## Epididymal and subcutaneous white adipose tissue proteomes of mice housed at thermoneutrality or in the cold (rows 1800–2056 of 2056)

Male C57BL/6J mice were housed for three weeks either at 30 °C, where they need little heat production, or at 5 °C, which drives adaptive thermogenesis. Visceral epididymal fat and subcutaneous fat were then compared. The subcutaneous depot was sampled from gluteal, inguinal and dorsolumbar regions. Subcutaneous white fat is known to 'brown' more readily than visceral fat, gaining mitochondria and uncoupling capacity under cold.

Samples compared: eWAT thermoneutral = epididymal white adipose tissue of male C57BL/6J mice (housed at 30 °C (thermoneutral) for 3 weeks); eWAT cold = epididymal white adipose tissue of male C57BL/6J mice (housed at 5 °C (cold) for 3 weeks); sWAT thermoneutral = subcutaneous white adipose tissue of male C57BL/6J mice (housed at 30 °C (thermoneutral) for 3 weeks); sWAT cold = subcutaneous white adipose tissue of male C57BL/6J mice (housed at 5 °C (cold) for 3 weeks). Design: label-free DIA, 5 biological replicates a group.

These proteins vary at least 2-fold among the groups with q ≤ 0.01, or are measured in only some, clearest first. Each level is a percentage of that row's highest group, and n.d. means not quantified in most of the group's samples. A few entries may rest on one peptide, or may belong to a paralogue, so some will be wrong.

| gene name | accession | name | eWAT thermoneutral | eWAT cold | sWAT thermoneutral | sWAT cold |
| --- | --- | --- | --- | --- | --- | --- |
| Sp3 | O70494 | Transcription factor Sp3 | 45 | 68 | 100 | 76 |
| Gnao1 | P18872 | Guanine nucleotide-binding protein G(o) subunit alpha | 76 | 49 | 57 | 100 |
| Inpp5e | Q9JII1 | Phosphatidylinositol polyphosphate 5-phosphatase type IV | n.d. | n.d. | 100 | 39 |
| Slc9a9 | Q8BZ00 | Sodium/hydrogen exchanger 9 | 67 | 44 | 100 | 76 |
| Rpl29 | P47915 | Large ribosomal subunit protein eL29 | 45 | 85 | 60 | 100 |
| Pdgfra | P26618 | Platelet-derived growth factor receptor alpha | 56 | 43 | 100 | 89 |
| Utp3 | Q9JI13 | Something about silencing protein 10 | 45 | 53 | 100 | 89 |
| C2 | P21180 | Complement C2 | 100 | 67 | 71 | 46 |
| Mgll | O35678 | Monoglyceride lipase | 100 | 75 | 49 | 72 |
| Ptk7 | Q8BKG3 | Inactive tyrosine-protein kinase 7 | 100 | 75 | 45 | n.d. |
| Tlr2 | Q9QUN7 | Toll-like receptor 2 | n.d. | n.d. | 100 | 41 |
| Actb/Actg2/Acta1/… | P60710 | Actin, cytoplasmic 1 | 46 | 39 | 100 | 48 |
| Hexim1 | Q8R409 | Protein HEXIM1 | 45 | 84 | 84 | 100 |
| Slco2a1 | Q9EPT5 | Solute carrier organic anion transporter family member 2A1 | 100 | 81 | 81 | 46 |
| Emp2 | O88662 | Epithelial membrane protein 2 | 100 | 71 | 71 | 49 |
| Padi2 | Q08642 | Protein-arginine deiminase type-2 | 47 | 37 | 100 | 71 |
| Prkx | Q922R0 | cAMP-dependent protein kinase catalytic subunit PRKX | 100 | 53 | 74 | 46 |
| Itgb1bp1 | O35671 | Integrin beta-1-binding protein 1 | 100 | 69 | 86 | 48 |
| Chmp4b | Q9D8B3 | Charged multivesicular body protein 4b | 49 | 85 | 84 | 100 |
| Prpf38a | Q4FK66 | Pre-mRNA-splicing factor 38A | 46 | 57 | 100 | 82 |
| Dpep2 | Q8C255 | Dipeptidase 2 | 100 | 66 | 88 | 41 |
| Syn2 | Q64332 | Synapsin-2 | 53 | 50 | 100 | 66 |
| Gpx3 | P46412 | Glutathione peroxidase 3 | 49 | 53 | 100 | 74 |
| Obscn | A2AAJ9 | Obscurin | 35 | n.d. | 72 | 100 |
| Tmt1b | Q9DD20 | Thiol S-methyltransferase TMT1B | 100 | 37 | 36 | 33 |
| Slc25a15 | Q9WVD5 | Mitochondrial ornithine transporter 1 | 100 | 79 | 41 | 68 |
| Marcks | P26645 | Myristoylated alanine-rich C-kinase substrate | 49 | 48 | 100 | 73 |
| Ilf3 | Q9Z1X4 | Interleukin enhancer-binding factor 3 | 43 | 89 | 100 | 79 |
| Dnal4 | Q9DCM4 | Dynein axonemal light chain 4 | 84 | 100 | 33 | 38 |
| Slc2a5 | Q9WV38 | Solute carrier family 2, facilitated glucose transporter member 5 | n.d. | 38 | 45 | 100 |
| Elavl4 | Q61701 | ELAV-like protein 4 | 38 | n.d. | 100 | 78 |
| Tsc1 | Q9EP53 | Hamartin | 100 | 81 | 69 | 45 |
| Nmnat1 | Q9EPA7 | Nicotinamide/nicotinic acid mononucleotide adenylyltransferase 1 | 45 | 96 | 44 | 100 |
| Map6 | Q7TSJ2 | Microtubule-associated protein 6 | 41 | 61 | 89 | 100 |
| Tulp3 | O88413 | Tubby-related protein 3 | 50 | 59 | 46 | 100 |
| Pigw | Q8C398 | Glucosaminyl-phosphatidylinositol-acyltransferase PIGW | 44 | n.d. | 100 | 41 |
| Slx9 | P58468 | Ribosome biogenesis protein SLX9 homolog | n.d. | n.d. | 46 | 100 |
| Hgfac | Q9R098 | Hepatocyte growth factor activator serine protease | 91 | 45 | 100 | 57 |
| Fen1 | P39749 | Flap endonuclease 1 | 41 | 41 | 100 | 57 |
| Mrpl42 | Q9CPV3 | Large ribosomal subunit protein mL42 | 45 | 64 | 52 | 100 |
| Abraxas1 | Q8BPZ8 | BRCA1-A complex subunit Abraxas 1 | 83 | 35 | 100 | 45 |
| Prex1 | Q69ZK0 | Phosphatidylinositol 3,4,5-trisphosphate-dependent Rac exchanger 1 protein | 52 | 46 | 100 | 69 |
| Mustn1 | Q99JI1 | Musculoskeletal embryonic nuclear protein 1 | 83 | 100 | 43 | 51 |
| Trim42 | Q9D2H5 | Tripartite motif-containing protein 42 | 37 | 100 | 46 | 68 |
| Notch3 | Q61982 | Neurogenic locus notch homolog protein 3 | 48 | 86 | 34 | 100 |
| Pin4 | Q9CWW6 | Peptidyl-prolyl cis-trans isomerase NIMA-interacting 4 | 44 | 68 | 100 | 92 |
| Bmpr1a | P36895 | Bone morphogenetic protein receptor type-1A | 34 | n.d. | 100 | n.d. |
| Dhx34 | Q9DBV3 | Probable ATP-dependent RNA helicase DHX34 | 38 | 47 | 100 | n.d. |
| Morf4l1 | P60762 | Mortality factor 4-like protein 1 | 67 | 49 | 100 | 100 |
| Rnf34 | Q99KR6 | E3 ubiquitin-protein ligase RNF34 | 50 | 100 | 35 | 43 |
| S100a13 | P97352 | Protein S100-A13 | 100 | 46 | 46 | 67 |
| Lcp2 | Q60787 | Lymphocyte cytosolic protein 2 | 38 | 53 | 100 | 70 |
| Chmp6 | P0C0A3 | Charged multivesicular body protein 6 | 45 | 59 | 92 | 100 |
| Carnmt1 | Q80UY1 | Carnosine N-methyltransferase | 38 | 49 | 100 | 54 |
| Fv4 | P11370 | Retrovirus-related Env polyprotein from Fv-4 locus | 100 | 61 | 72 | 44 |
| Ifngr1 | P15261 | Interferon gamma receptor 1 | 100 | 69 | 71 | 49 |
| Tusc2 | Q9WVF8 | Tumor suppressor candidate 2 | 52 | 55 | 48 | 100 |
| Map1b | P14873 | Microtubule-associated protein 1B | 50 | 48 | 100 | 88 |
| Mospd3 | Q8BGG6 | Motile sperm domain-containing protein 3 | 99 | 43 | 100 | n.d. |
| Asl | Q91YI0 | Argininosuccinate lyase | 100 | 62 | 57 | 47 |
| Bag2 | Q91YN9 | BAG family molecular chaperone regulator 2 | 57 | 94 | 36 | 100 |
| S100a8 | P27005 | Protein S100-A8 | 58 | 41 | 100 | 82 |
| Snrk | Q8VDU5 | SNF-related serine/threonine-protein kinase | 48 | 63 | 70 | 100 |
| Mettl15 | Q9DCL4 | 12S rRNA N(4)-cytidine methyltransferase METTL15 | n.d. | 44 | 80 | 100 |
| Wdr83 | Q9DAJ4 | WD repeat domain-containing protein 83 | 43 | 35 | 59 | 100 |
| Blk/Lyn | P16277 | Tyrosine-protein kinase Blk | 48 | 47 | 100 | 72 |
| Tomm34 | Q9CYG7 | Mitochondrial import receptor subunit TOM34 | 45 | 75 | 100 | 85 |
| Stap1 | Q9JM90 | Signal-transducing adaptor protein 1 | 67 | 48 | 100 | 69 |
| Icoslg | Q9JHJ8 | ICOS ligand | 100 | 37 | 76 | 41 |
| Lhfpl2 | Q8BGA2 | LHFPL tetraspan subfamily member 2 protein | 100 | 50 | 85 | 48 |
| Daam2 | Q80U19 | Disheveled-associated activator of morphogenesis 2 | 37 | 54 | 53 | 100 |
| Herpud2 | Q9JJC9 | Homocysteine-responsive endoplasmic reticulum-resident ubiquitin-like domain member 2 protein | 59 | 100 | 41 | 72 |
| Brd8 | Q8R3B7 | Bromodomain-containing protein 8 | 42 | n.d. | 100 | n.d. |
| Mturn | Q8CGA4 | Maturin | 100 | 49 | 68 | 52 |
| Dclk1 | Q9JLM8 | Serine/threonine-protein kinase DCLK1 | 47 | 57 | 100 | 58 |
| Paip2b | Q91W45 | Polyadenylate-binding protein-interacting protein 2B | 100 | 38 | 70 | 96 |
| Nfkbie | O54910 | NF-kappa-B inhibitor epsilon | n.d. | n.d. | 100 | 44 |
| Alox12 | P39655 | Polyunsaturated fatty acid lipoxygenase ALOX12 | 87 | 100 | 39 | n.d. |
| Eif4b | Q8BGD9 | Eukaryotic translation initiation factor 4B | 50 | 99 | 88 | 100 |
| Uba52 | P62984 | Ubiquitin-ribosomal protein eL40 fusion protein | 48 | 76 | 97 | 100 |
| Gngt2 | Q61017 | Guanine nucleotide-binding protein G(I)/G(S)/G(O) subunit gamma-T2 | 44 | 73 | 60 | 100 |
| Ube2d1 | P61080 | Ubiquitin-conjugating enzyme E2 D1 | 60 | 41 | 100 | 44 |
| Dpf2 | Q61103 | Zinc finger protein ubi-d4 | 48 | 58 | 100 | 61 |
| Nol12 | Q8BG17 | Nucleolar protein 12 | n.d. | n.d. | 100 | 35 |
| Sp110 | Q8BVK9 | Sp110 nuclear body protein | 40 | 51 | 100 | 49 |
| Hdac5 | Q9Z2V6 | Histone deacetylase 5 | 100 | 66 | 65 | 36 |
| Pyurf | Q9D1C3 | Protein preY, mitochondrial | 64 | 69 | 48 | 100 |
| Znf638 | Q61464 | Zinc finger protein 638 | 46 | 70 | 100 | 90 |
| Napsa | O09043 | Napsin-A | 100 | 58 | 90 | 49 |
| Ddrgk1 | Q80WW9 | DDRGK domain-containing protein 1 | 39 | 64 | 84 | 100 |
| Slc27a3 | O88561 | Long-chain fatty acid transport protein 3 | 100 | 66 | 93 | 49 |
| Prrc2a | Q7TSC1 | Protein PRRC2A | 47 | 64 | 86 | 100 |
| Lyz1 | P17897 | Lysozyme C-1 | 42 | n.d. | 100 | 64 |
| Smpdl3b | P58242 | Acid sphingomyelinase-like phosphodiesterase 3b | 100 | 78 | 84 | 48 |
| Nup35 | Q8R4R6 | Nucleoporin NUP35 | 44 | 95 | 100 | 90 |
| Srgap2 | Q91Z67 | SLIT-ROBO Rho GTPase-activating protein 2 | 47 | 74 | 100 | 85 |
| Cd22 | P35329 | B-cell receptor CD22 | n.d. | n.d. | 100 | 48 |
| Pds5a | Q6A026 | Sister chromatid cohesion protein PDS5 homolog A | 50 | 73 | 100 | 73 |
| Th | P24529 | Tyrosine 3-monooxygenase | 47 | 57 | 67 | 100 |
| Fam98a/Fam98b | Q3TJZ6 | Protein FAM98A | 44 | 95 | 95 | 100 |
| Arpc1a/Arpc1b | Q9R0Q6 | Actin-related protein 2/3 complex subunit 1A | 56 | 44 | 100 | 46 |
| Pphln1 | Q8K2H1 | Periphilin-1 | 45 | n.d. | 100 | 74 |
| Cox14 | Q8BH51 | Cytochrome c oxidase assembly protein COX14 | 46 | 72 | 55 | 100 |
| Gprc5a | Q8BHL4 | Retinoic acid-induced protein 3 | 45 | 100 | n.d. | n.d. |
| Lpcat2 | Q8BYI6 | Lysophosphatidylcholine acyltransferase 2 | 49 | n.d. | 100 | 100 |
| Cers4 | Q9D6J1 | Ceramide synthase 4 | 96 | 100 | 43 | 88 |
| Bmp2k | Q91Z96 | BMP-2-inducible protein kinase | 48 | 69 | 94 | 100 |
| Plxdc2 | Q9DC11 | Plexin domain-containing protein 2 | 100 | 72 | 83 | 50 |
| Mdm1 | Q9D067 | Nuclear protein MDM1 | 100 | n.d. | 62 | 50 |
| Itgb7 | P26011 | Integrin beta-7 | n.d. | n.d. | 100 | 39 |
| Pctp | P53808 | Phosphatidylcholine transfer protein | 67 | 83 | 48 | 100 |
| Strbp/Ilf3 | Q91WM1 | Spermatid perinuclear RNA-binding protein | 45 | 79 | 100 | 86 |
| Atp5mj | P56379 | ATP synthase F(0) complex subunit j, mitochondrial | 59 | 100 | 50 | 77 |
| Sema4d | O09126 | Semaphorin-4D | n.d. | n.d. | 100 | 49 |
| Fbln2 | P37889 | Fibulin-2 | 60 | 48 | 100 | 68 |
| Pex39 | Q9D727 | Peroxisomal biogenesis factor 39 | 66 | 98 | 45 | 100 |
| Crocc | Q8CJ40 | Rootletin | 100 | 76 | 78 | 47 |
| Smndc1 | Q8BGT7 | Survival of motor neuron-related-splicing factor 30 | 47 | 96 | 100 | 79 |
| Fetub | Q9QXC1 | Fetuin-B | 77 | 46 | 100 | 67 |
| Khk | P97328 | Ketohexokinase | 100 | 55 | 46 | 51 |
| Acsl6 | Q91WC3 | Long-chain-fatty-acid--CoA ligase 6 | 52 | 76 | 49 | 100 |
| Smim15 | Q3UTD9 | Small integral membrane protein 15 | 54 | 49 | 100 | 85 |
| Znf740 | Q6NZQ6 | Zinc finger protein 740 | n.d. | n.d. | 100 | 42 |
| Rgs18 | Q99PG4 | Regulator of G-protein signaling 18 | 70 | 42 | 100 | 62 |
| Fau | P62862 | Ubiquitin-like FUBI-ribosomal protein eS30 fusion protein | 46 | 78 | 65 | 100 |
| Agpat4 | Q8K4X7 | 1-acyl-sn-glycerol-3-phosphate acyltransferase delta | 60 | 49 | 100 | 71 |
| Ak6 | Q8VCP8 | Adenylate kinase isoenzyme 6 | 82 | 100 | 43 | 45 |
| Slc2a13 | Q3UHK1 | Proton myo-inositol cotransporter | 100 | 54 | 88 | 40 |
| Znf22 | Q9ERU3 | Zinc finger protein 22 | 49 | 100 | 98 | 92 |
| Chst1 | Q9EQC0 | Carbohydrate sulfotransferase 1 | 93 | 100 | 48 | 68 |
| Cyp2d26 | Q8CIM7 | Cytochrome P450 2D26 | 100 | 65 | 45 | 92 |
| Pbx1 | P41778 | Pre-B-cell leukemia transcription factor 1 | 77 | 100 | 65 | 41 |
| Crygd/Cryga/Cryge/… | P04342 | Gamma-crystallin D | 44 | 45 | 100 | 75 |
| Antkmt | Q501J2 | Adenine nucleotide translocase lysine N-methyltransferase | 55 | 83 | 47 | 100 |
| Mtif3 | Q9CZD5 | Translation initiation factor IF-3, mitochondrial | n.d. | 69 | 41 | 100 |
| C1qc | Q02105 | Complement C1q subcomponent subunit C | 74 | 55 | 100 | 49 |
| Mycbp | Q9EQS3 | c-Myc-binding protein | 55 | 100 | 48 | 88 |
| Kel | Q9EQF2 | Kell blood group glycoprotein homolog | 87 | 72 | 49 | 100 |
| Sc5d | O88822 | Lathosterol oxidase | 51 | 100 | 46 | 81 |
| P03987 | P03987 | Ig gamma-3 chain C region | 63 | 43 | 100 | 54 |
| Dnajc28 | Q8VCE1 | DnaJ homolog subfamily C member 28 | 44 | 61 | 64 | 100 |
| Lbp | Q61805 | Lipopolysaccharide-binding protein | 100 | 64 | 65 | 47 |
| Col28a1 | Q2UY11 | Collagen alpha-1(XXVIII) chain | 43 | n.d. | 100 | 86 |
| Reg3b | P35230 | Regenerating islet-derived protein 3-beta | 100 | 41 | 59 | 47 |
| Utp6 | Q8VCY6 | U3 small nucleolar RNA-associated protein 6 homolog | 50 | 50 | 100 | 75 |
| C1qtnf3 | Q9ES30 | Complement C1q tumor necrosis factor-related protein 3 | 44 | n.d. | 100 | 96 |
| Poldip3 | Q8BG81 | Polymerase delta-interacting protein 3 | 47 | 71 | 100 | 79 |
| Dnmt3a | O88508 | DNA (cytosine-5)-methyltransferase 3A | 64 | 49 | 100 | n.d. |
| Otulinl | Q3TVP5 | Inactive ubiquitin thioesterase OTULINL | 58 | 49 | 100 | 63 |
| Cdc27 | A2A6Q5 | Cell division cycle protein 27 homolog | 73 | 88 | 45 | 100 |
| Rfx5 | Q9JL61 | DNA-binding protein Rfx5 | n.d. | n.d. | 100 | 48 |
| Ngfr | Q9Z0W1 | Tumor necrosis factor receptor superfamily member 16 | n.d. | 100 | 40 | 50 |
| Dhcr7 | O88455 | 7-dehydrocholesterol reductase | 50 | 100 | 52 | 75 |
| Rpa3 | Q9CQ71 | Replication protein A 14 kDa subunit | 61 | 46 | 100 | 82 |
| Thbs1 | P35441 | Thrombospondin-1 | 97 | 100 | 50 | 70 |
| Hdac7 | Q8C2B3 | Histone deacetylase 7 | 48 | 63 | 100 | 83 |
| Ylpm1 | Q9R0I7 | YLP motif-containing protein 1 | 48 | 77 | 100 | 87 |
| Habp4 | Q9JKS5 | Intracellular hyaluronan-binding protein 4 | n.d. | 97 | 49 | 100 |
| Snrpb2 | Q9CQI7 | U2 small nuclear ribonucleoprotein B'' | 48 | 75 | 100 | 87 |
| Anxa8 | O35640 | Annexin A8 | 63 | 59 | 100 | 48 |
| Cd6 | Q61003 | T-cell differentiation antigen CD6 | n.d. | n.d. | 100 | 49 |
| Pawr | Q925B0 | PRKC apoptosis WT1 regulator protein | 43 | 100 | 54 | 67 |
| Cd2ap | Q9JLQ0 | CD2-associated protein | 44 | 100 | 82 | 79 |
| Abr/Bcr | Q5SSL4 | Active breakpoint cluster region-related protein | 100 | 86 | 72 | 46 |
| Ephb4 | P54761 | Ephrin type-B receptor 4 | 100 | 59 | 46 | 60 |
| Ppp1r14a | Q91VC7 | Protein phosphatase 1 regulatory subunit 14A | 42 | 100 | 86 | 89 |
| Abcc3 | B2RX12 | ATP-binding cassette sub-family C member 3 | 100 | 61 | 53 | 45 |
| Uimc1 | Q5U5Q9 | BRCA1-A complex subunit RAP80 | n.d. | 42 | 100 | 54 |
| Mzb1 | Q9D8I1 | Marginal zone B- and B1-cell-specific protein | n.d. | n.d. | 100 | 43 |
| Gpx5/Gpx3 | P21765 | Epididymal secretory glutathione peroxidase | 51 | 41 | 100 | 73 |
| Chmp1b2 | Q9CQD4 | Charged multivesicular body protein 1B2 | 43 | 47 | 100 | 56 |
| Cyb5b | Q9CQX2 | Cytochrome b5 type B | 60 | 67 | 46 | 100 |
| Timp2 | P25785 | Metalloproteinase inhibitor 2 | 66 | 49 | 100 | 80 |
| Gramd1b | Q80TI0 | Protein Aster-B | 100 | n.d. | 46 | n.d. |
| Plcl2 | Q8K394 | Inactive phospholipase C-like protein 2 | 62 | n.d. | 100 | 49 |
| Ppfia3 | P60469 | Liprin-alpha-3 | 96 | 100 | 72 | 46 |
| Slc5a3 | Q9JKZ2 | Sodium/myo-inositol cotransporter | 100 | 47 | 76 | 54 |
| Pknox1 | O70477 | Homeobox protein PKNOX1 | 100 | 47 | 86 | 42 |
| Wdr6 | Q99ME2 | tRNA (34-2'-O)-methyltransferase regulator WDR6 | 100 | 64 | 58 | 47 |
| Rbm19 | Q8R3C6 | Probable RNA-binding protein 19 | n.d. | 45 | 100 | 48 |
| Gtpbp6 | Q3U6U5 | Putative GTP-binding protein 6 | 67 | 100 | 43 | 84 |
| Chrdl1 | Q920C1 | Chordin-like protein 1 | 100 | n.d. | 45 | n.d. |
| Rfx1 | P48377 | MHC class II regulatory factor RFX1 | 47 | 73 | 100 | 94 |
| Gkap1 | Q9JMB0 | G kinase-anchoring protein 1 | 100 | 68 | 43 | 45 |
| Nacc2 | Q9DCM7 | Nucleus accumbens-associated protein 2 | 100 | 78 | 43 | 82 |
| Morc3 | F7BJB9 | MORC family CW-type zinc finger protein 3 | 49 | 59 | 100 | 55 |
| Dtx2 | Q8R3P2 | Probable E3 ubiquitin-protein ligase DTX2 | 100 | 57 | 87 | 44 |
| Clec7a | Q6QLQ4 | C-type lectin domain family 7 member A | 99 | n.d. | 100 | 46 |
| Klf13 | Q9JJZ6 | Krueppel-like factor 13 | n.d. | n.d. | 100 | 43 |
| Cavin3 | Q91VJ2 | Caveolae-associated protein 3 | 65 | 100 | 49 | 46 |
| Sord | Q64442 | Sorbitol dehydrogenase | 100 | 69 | 51 | 49 |
| Sart3 | Q9JLI8 | Spliceosome associated factor 3, U4/U6 recycling protein | 49 | 79 | 100 | 79 |
| Cyp2d10/Cyp2d26 | P24456 | Cytochrome P450 2D10 | 100 | 66 | 50 | 96 |
| Nrap | Q80XB4 | Nebulin-related-anchoring protein | n.d. | n.d. | 48 | 100 |
| Lyrm1 | Q9CQB7 | LYR motif-containing protein 1 | n.d. | 46 | n.d. | 100 |
| Suox | Q8R086 | Sulfite oxidase, mitochondrial | 52 | 61 | 47 | 100 |
| Znf592 | Q8BHZ4 | Zinc finger protein 592 | 81 | 46 | 100 | 73 |
| Cttnbp2 | B9EJA2 | Cortactin-binding protein 2 | 100 | n.d. | 57 | 50 |
| Slc25a12 | Q8BH59 | Electrogenic aspartate/glutamate antiporter SLC25A12, mitochondrial | 52 | 49 | 100 | 60 |
| Smg7 | Q5RJH6 | Nonsense-mediated mRNA decay factor SMG7 | 80 | 46 | 100 | n.d. |
| Aldh3b1 | Q80VQ0 | Aldehyde dehydrogenase family 3 member B1 | 72 | 49 | 100 | 71 |
| Kat8 | Q9D1P2 | Histone acetyltransferase KAT8 | 61 | 100 | 55 | 49 |
| Vrk3 | Q8K3G5 | Serine/threonine-protein kinase VRK3 | 48 | 51 | 100 | 80 |
| Fhl2 | O70433 | Four and a half LIM domains protein 2 | 72 | 94 | 47 | 100 |
| Lig1 | P37913 | DNA ligase 1 | 47 | 89 | 75 | 100 |
| Fchsd2 | Q3USJ8 | F-BAR and double SH3 domains protein 2 | 73 | n.d. | 100 | 46 |
| Trmt12 | Q8BG71 | tRNA wybutosine-synthesizing protein 2 homolog | 48 | 59 | 91 | 100 |
| Itga2b | Q9QUM0 | Integrin alpha-IIb | 82 | 100 | 46 | 55 |
| Wdr70 | Q3TWF6 | WD repeat-containing protein 70 | 50 | 82 | 100 | 82 |
| Ddc | O88533 | Aromatic-L-amino-acid decarboxylase | 100 | 49 | 82 | 76 |
| Nop14 | Q8R3N1 | Nucleolar protein 14 | n.d. | 48 | 97 | 100 |
| Dhx8 | A2A4P0 | ATP-dependent RNA helicase DHX8 | 66 | 49 | 100 | 85 |
| Med12 | A2AGH6 | Mediator of RNA polymerase II transcription subunit 12 | 100 | 51 | 78 | 48 |
| Sardh | Q99LB7 | Sarcosine dehydrogenase, mitochondrial | 100 | 83 | 49 | 56 |
| Fgl2 | P12804 | Fibroleukin | 61 | 47 | 100 | 67 |
| Usp40 | Q8BWR4 | Ubiquitin carboxyl-terminal hydrolase 40 | 100 | 47 | 57 | 52 |
| Ift20 | Q61025 | Intraflagellar transport protein 20 homolog | 100 | 66 | 49 | 47 |
| Tgfbrap1 | Q3UR70 | Transforming growth factor-beta receptor-associated protein 1 | 92 | 100 | 69 | 48 |
| Nherf1 | P70441 | Na(+)/H(+) exchange regulatory cofactor NHE-RF1 | 100 | 80 | 62 | 47 |
| Eral1 | Q9CZU4 | GTPase Era, mitochondrial | n.d. | 80 | 49 | 100 |
| Skap1 | Q3UUV5 | Src kinase-associated phosphoprotein 1 | n.d. | n.d. | 100 | 49 |
| Zfx | P17012 | Zinc finger X-chromosomal protein | 49 | 69 | 100 | 75 |
| Klb | Q99N32 | Beta-klotho | 77 | 100 | 49 | 75 |
| Scd4 | Q6T707 | Stearoyl-CoA desaturase 4 | n.d. | 100 | 48 | n.d. |
| Tmcc1 | Q69ZZ6 | Transmembrane and coiled-coil domains protein 1 | 49 | 98 | 79 | 100 |
| Mns1 | Q61884 | Meiosis-specific nuclear structural protein 1 | 56 | 51 | 100 | 47 |
| Fuca2 | Q99KR8 | Plasma alpha-L-fucosidase | n.d. | 100 | 60 | 49 |
| Jmy | Q9QXM1 | Junction-mediating and -regulatory protein | 62 | 100 | 76 | 50 |
| Cd3d | P04235 | T-cell surface glycoprotein CD3 delta chain | n.d. | n.d. | 100 | 48 |
| Cd5 | P13379 | T-cell surface glycoprotein CD5 | n.d. | n.d. | 100 | 46 |
| Slc6a2 | O55192 | Sodium-dependent noradrenaline transporter | n.d. | n.d. | 100 | 56 |
| Grap2 | O89100 | GRB2-related adaptor protein 2 | n.d. | n.d. | 100 | 45 |
| Smtnl2 | Q8CI12 | Smoothelin-like protein 2 | n.d. | n.d. | 100 | 35 |
| Bcl7c/Bcl7b | O08664 | B-cell CLL/lymphoma 7 protein family member C | n.d. | 64 | 100 | 65 |
| P01881 | P01881 | Ig delta chain C region secreted form | n.d. | n.d. | 100 | 62 |
| Ms4a1 | P19437 | B-lymphocyte antigen CD20 | n.d. | n.d. | 100 | 49 |
| Smpx | Q9DC77 | Small muscular protein | n.d. | n.d. | 100 | 80 |
| Abtb1 | Q99LJ2 | Ankyrin repeat and BTB/POZ domain-containing protein 1 | n.d. | n.d. | 100 | 60 |
| Rnase10 | Q9D5A9 | Inactive ribonuclease-like protein 10 | n.d. | n.d. | 70 | 100 |
| Syn1 | O88935 | Synapsin-1 | n.d. | n.d. | 100 | 74 |
| Cd79b | P15530 | B-cell antigen receptor complex-associated protein beta chain | n.d. | n.d. | 100 | 71 |
| Cd3e | P22646 | T-cell surface glycoprotein CD3 epsilon chain | n.d. | n.d. | 100 | 73 |
| Myoz3 | Q8R4E4 | Myozenin-3 | n.d. | n.d. | 100 | 67 |
| Igkv7-33 | P01632 | Ig kappa chain V-I region S107A | n.d. | n.d. | 100 | 66 |
| Klhl41 | A2AUC9 | Kelch-like protein 41 | n.d. | n.d. | 100 | 84 |
| Cd79a | P11911 | B-cell antigen receptor complex-associated protein alpha chain | n.d. | n.d. | 100 | 67 |
| Klhl40 | Q9D783 | Kelch-like protein 40 | n.d. | n.d. | 74 | 100 |
| Mag | P20917 | Myelin-associated glycoprotein | n.d. | n.d. | 100 | 76 |
| Ly6d | P35459 | Lymphocyte antigen 6D | n.d. | n.d. | 73 | 100 |
| Ing3 | Q8VEK6 | Inhibitor of growth protein 3 | 100 | n.d. | 86 | n.d. |
| Cavin4 | A2AMM0 | Caveolae-associated protein 4 | n.d. | n.d. | 92 | 100 |
| Itgb6 | Q9Z0T9 | Integrin beta-6 | n.d. | n.d. | 100 | 94 |
| Ppp1r3a | Q99MR9 | Protein phosphatase 1 regulatory subunit 3A | n.d. | n.d. | 96 | 100 |
| Lck/Hck/Fgr/… | P06240 | Proto-oncogene tyrosine-protein kinase LCK | n.d. | n.d. | 100 | 98 |
| Stac3 | Q8BZ71 | SH3 and cysteine-rich domain-containing protein 3 | n.d. | n.d. | 100 | 99 |
| Abl1 | P00520 | Tyrosine-protein kinase ABL1 | n.d. | n.d. | 100 | 100 |
| Trim23 | Q8BGX0 | E3 ubiquitin-protein ligase TRIM23 | n.d. | n.d. | 100 | n.d. |